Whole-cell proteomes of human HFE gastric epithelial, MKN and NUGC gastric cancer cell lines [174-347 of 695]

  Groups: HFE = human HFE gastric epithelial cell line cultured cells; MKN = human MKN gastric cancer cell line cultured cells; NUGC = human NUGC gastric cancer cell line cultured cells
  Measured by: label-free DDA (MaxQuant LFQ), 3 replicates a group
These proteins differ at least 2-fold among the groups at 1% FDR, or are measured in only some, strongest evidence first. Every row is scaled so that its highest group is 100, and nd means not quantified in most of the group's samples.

| gene | protein id | HFE | MKN | NUGC |
| --- | --- | --- | --- | --- |
| EHD2 | Q9NZN4 | 100 | 15 | 44 |
| PIN1 | Q13526 | 100 | 84 | 21 |
| PTGR1 | Q14914 | 69 | 28 | 100 |
| AKR1A1 | P14550 | 17 | 53 | 100 |
| S100P | P25815 | nd | 21 | 100 |
| PNP | P00491 | 29 | 99 | 100 |
| VDAC1 | P21796 | 35 | 100 | 85 |
| S100A11 | P31949 | 14 | 100 | 44 |
| ATP1A1 | P05023 | 28 | 41 | 100 |
| AK1 | P00568 | 39 | 29 | 100 |
| CTSD | P07339 | 56 | 28 | 100 |
| ACACA | Q13085 | 32 | 100 | 94 |
| TUBA4A | P68366 | 24 | 35 | 100 |
| TBCB | Q99426 | 100 | 57 | 22 |
| CBS | P35520 | nd | 100 | 25 |
| NAP1L1 | P55209 | 100 | 53 | 30 |
| GRHPR | Q9UBQ7 | 22 | 28 | 100 |
| PRPS2 | P11908 | 19 | 100 | 26 |
| HADHA | P40939 | 49 | 33 | 100 |
| CAND1 | Q86VP6 | 34 | 100 | 35 |
| PGD | P52209 | 35 | 31 | 100 |
| CDK2 | P24941 | 100 | 27 | 33 |
| FAHD1 | Q6P587 | 36 | 31 | 100 |
| TXNRD1 | Q16881 | 53 | 26 | 100 |
| SEPTIN8 | Q92599 | 85 | 100 | 27 |
| MBOAT7 | Q96N66 | 100 | 24 | 29 |
| COMT | P21964 | 22 | 93 | 100 |
| KRT7 | P08729 | nd | 100 | 38 |
| ALDH3A2 | P51648 | 24 | 53 | 100 |
| RBM3 | P98179 | nd | 100 | 11 |
| HINT2 | Q9BX68 | nd | 25 | 100 |
| PRDX2 | P32119 | 37 | 100 | 40 |
| EEF1A2 | Q05639 | nd | 20 | 100 |
| SRP14 | P37108 | nd | 100 | 23 |
| HGD | Q93099 | 23 | 43 | 100 |
| PDXDC1 | Q6P996 | 28 | 57 | 100 |
| SFN | P31947 | 18 | 89 | 100 |
| TKFC | Q3LXA3 | 20 | 32 | 100 |
| HMBS | P08397 | 29 | 100 | 44 |
| NHERF1 | O14745 | 33 | 35 | 100 |
| ATP2B1 | P20020 | 100 | 25 | 75 |
| IDH2 | P48735 | 29 | 100 | 55 |
| FAM114A1 | Q8IWE2 | 100 | 40 | 29 |
| GSN | P06396 | 100 | 59 | 31 |
| HIBADH | P31937 | 32 | 46 | 100 |
| FN1 | P02751 | 100 | nd | 18 |
| GARS1 | P41250 | 37 | 100 | 83 |
| ACSL5 | Q9ULC5 | nd | 100 | 23 |
| FSCN1 | Q16658 | 31 | 100 | 69 |
| KARS1 | Q15046 | 38 | 100 | 55 |
| TBRG4 | Q969Z0 | 26 | 100 | 85 |
| PITRM1 | Q5JRX3 | 22 | 44 | 100 |
| DARS2 | Q6PI48 | 32 | 30 | 100 |
| AHCYL2 | Q96HN2 | 37 | 31 | 100 |
| SOD2 | P04179 | nd | 27 | 100 |
| UQCRC1 | P31930 | 46 | 37 | 100 |
| CRYZ | Q08257 | 36 | 93 | 100 |
| PHGDH | O43175 | 43 | 100 | 35 |
| NDUFS1 | P28331 | 29 | 36 | 100 |
| GGCT | O75223 | 32 | 63 | 100 |
| TMSB10 | P63313 | 100 | 23 | 79 |
| CSE1L | P55060 | 100 | 56 | 35 |
| FAM3C | Q92520 | nd | 100 | 28 |
| ACADM | P11310 | 35 | 30 | 100 |
| KTN1 | Q86UP2 | 100 | 60 | 36 |
| DPYSL2 | Q16555 | 100 | 41 | 29 |
| EPHX1 | P07099 | 36 | 21 | 100 |
| GSS | P48637 | 100 | 70 | 34 |
| CBR1 | P16152 | 46 | 37 | 100 |
| EZR | P15311 | 100 | 41 | 56 |
| PYM1 | Q9BRP8 | 30 | 55 | 100 |
| OGDH | Q02218 | 39 | 60 | 100 |
| ENTPD5 | O75356 | nd | 100 | 31 |
| IPO11 | Q9UI26 | 47 | 100 | 22 |
| MT-CO2 | P00403 | 27 | 63 | 100 |
| SARG | Q9BW04 | nd | 30 | 100 |
| HMOX2 | P30519 | 23 | 50 | 100 |
| SPATS2L | Q9NUQ6 | 25 | 45 | 100 |
| MSH6 | P52701 | 100 | 27 | 31 |
| TARS1 | P26639 | 40 | 100 | 58 |
| NNT | Q13423 | 41 | 39 | 100 |
| VCL | P18206 | 100 | 78 | 39 |
| CPT1A | P50416 | 29 | 77 | 100 |
| HSPE1 | P61604 | 25 | 55 | 100 |
| PGRMC1 | O00264 | 41 | 100 | 32 |
| GOT1 | P17174 | 25 | 48 | 100 |
| DCTN1 | Q14203 | 100 | 41 | 42 |
| TP53BP1 | Q12888 | 100 | 30 | nd |
| COASY | Q13057 | 32 | 35 | 100 |
| TAX1BP3 | O14907 | 100 | 33 | 28 |
| ACSL4 | O60488 | 75 | 100 | 38 |
| KLC1 | Q07866 | 100 | 57 | 28 |
| CYC1 | P08574 | 33 | 66 | 100 |
| CNN3 | Q15417 | 100 | 35 | nd |
| ARHGDIA | P52565 | 100 | 40 | 59 |
| LMNA | P02545 | 40 | 39 | 100 |
| DDAH1 | O94760 | 40 | 83 | 100 |
| TOMM34 | Q15785 | 100 | 53 | 35 |
| TMEM43 | Q9BTV4 | 100 | 35 | 79 |
| MDH2 | P40926 | 36 | 100 | 71 |
| COPG2 | Q9UBF2 | 100 | 39 | 25 |
| SLIRP | Q9GZT3 | 23 | 63 | 100 |
| TUBB | P07437 | 100 | 93 | 33 |
| GLOD4 | Q9HC38 | 38 | 100 | 52 |
| PRDX1 | Q06830 | 43 | 80 | 100 |
| ALDH18A1 | P54886 | 29 | 100 | 66 |
| ATP1B1 | P05026 | nd | 38 | 100 |
| TRIM25 | Q14258 | 30 | 100 | 64 |
| LETM1 | O95202 | 33 | 49 | 100 |
| CAPZA1 | P52907 | 100 | 37 | 95 |
| ESYT2 | A0FGR8 | nd | 100 | 30 |
| SH3GL1 | Q99961 | 100 | 61 | 32 |
| NSFL1C | Q9UNZ2 | 100 | 43 | 32 |
| SRI | P30626 | 36 | 100 | 29 |
| TXNDC5 | Q8NBS9 | 89 | 100 | 38 |
| BCAT2 | O15382 | nd | 100 | 31 |
| PTGES3 | Q15185 | 23 | 100 | 87 |
| PFKP | Q01813 | 100 | 59 | 43 |
| PTRH2 | Q9Y3E5 | 28 | 46 | 100 |
| PSMA3 | P25788 | 34 | 100 | 89 |
| NDUFS3 | O75489 | 46 | 39 | 100 |
| UQCRC2 | P22695 | 40 | 40 | 100 |
| GFM1 | Q96RP9 | 48 | 31 | 100 |
| LRPPRC | P42704 | 46 | 46 | 100 |
| CORO1C | Q9ULV4 | 100 | 38 | 48 |
| SLC25A6 | P12236 | 39 | 100 | 40 |
| MRPS7 | Q9Y2R9 | 39 | 59 | 100 |
| PTGES2 | Q9H7Z7 | 35 | 33 | 100 |
| SLC25A13 | Q9UJS0 | 40 | 89 | 100 |
| YIPF3 | Q9GZM5 | nd | 35 | 100 |
| ISOC1 | Q96CN7 | nd | 100 | 36 |
| NSF | P46459 | 100 | 32 | 64 |
| RAB2A | P61019 | 83 | 42 | 100 |
| CLUH | I3L2B0 | 33 | 81 | 100 |
| RRM1 | P23921 | 100 | 46 | 37 |
| LGALS3BP | Q08380 | 19 | 80 | 100 |
| MSI2 | Q96DH6 | 26 | 51 | 100 |
| TUBB2A/TUBB2B | Q13885 | 100 | 35 | 35 |
| HADHB | P55084 | 55 | 36 | 100 |
| RAB10 | P61026 | 43 | 39 | 100 |
| TALDO1 | P37837 | 37 | 32 | 100 |
| RPS24 | P62847 | 18 | 100 | 67 |
| AP2A1 | O95782 | 100 | 41 | 41 |
| PNPT1 | Q8TCS8 | 23 | 82 | 100 |
| CKAP5 | Q14008 | 100 | 42 | 47 |
| MSH2 | P43246 | 100 | 42 | 29 |
| SRPK1 | Q96SB4 | nd | 100 | 37 |
| FEN1 | P39748 | 100 | 43 | 64 |
| ETHE1 | O95571 | 37 | 100 | 41 |
| MYL12A/MYL12B | P19105 | 100 | 43 | 45 |
| EML4 | Q9HC35 | 48 | 35 | 100 |
| VAMP3/VAMP2 | Q15836 | 100 | 48 | 36 |
| AHCY | P23526 | 59 | 100 | 43 |
| NQO1 | P15559 | 32 | 100 | 92 |
| VAT1 | Q99536 | 100 | 48 | 39 |
| MAT2B | Q9NZL9 | 100 | 67 | 33 |
| METAP2 | P50579 | 100 | 36 | 40 |
| CANX | P27824 | 48 | 100 | 46 |
| H4C1 | P62805 | 26 | 100 | 65 |
| CSRP1 | P21291 | 100 | 40 | 64 |
| PPP1CB | P62140 | 100 | 42 | 81 |
| PRKAR1A | P10644 | 100 | 34 | 20 |
| BZW2 | Q9Y6E2 | 40 | 100 | 92 |
| MGST1 | P10620 | nd | 44 | 100 |
| PPP2R5D | Q14738 | 100 | 64 | 34 |
| STOML2 | Q9UJZ1 | 44 | 50 | 100 |
| FABP5 | Q01469 | nd | 40 | 100 |
| MAT2A | P31153 | 47 | 100 | 42 |
| CD151 | P48509 | 100 | 33 | 63 |
| TPP2 | P29144 | 28 | 100 | 34 |
| SERPINH1 | P50454 | 64 | 100 | 36 |
| EEA1 | Q15075 | 82 | 39 | 100 |
| VCP | P55072 | 80 | 49 | 100 |
| AIMP2 | Q13155 | 34 | 91 | 100 |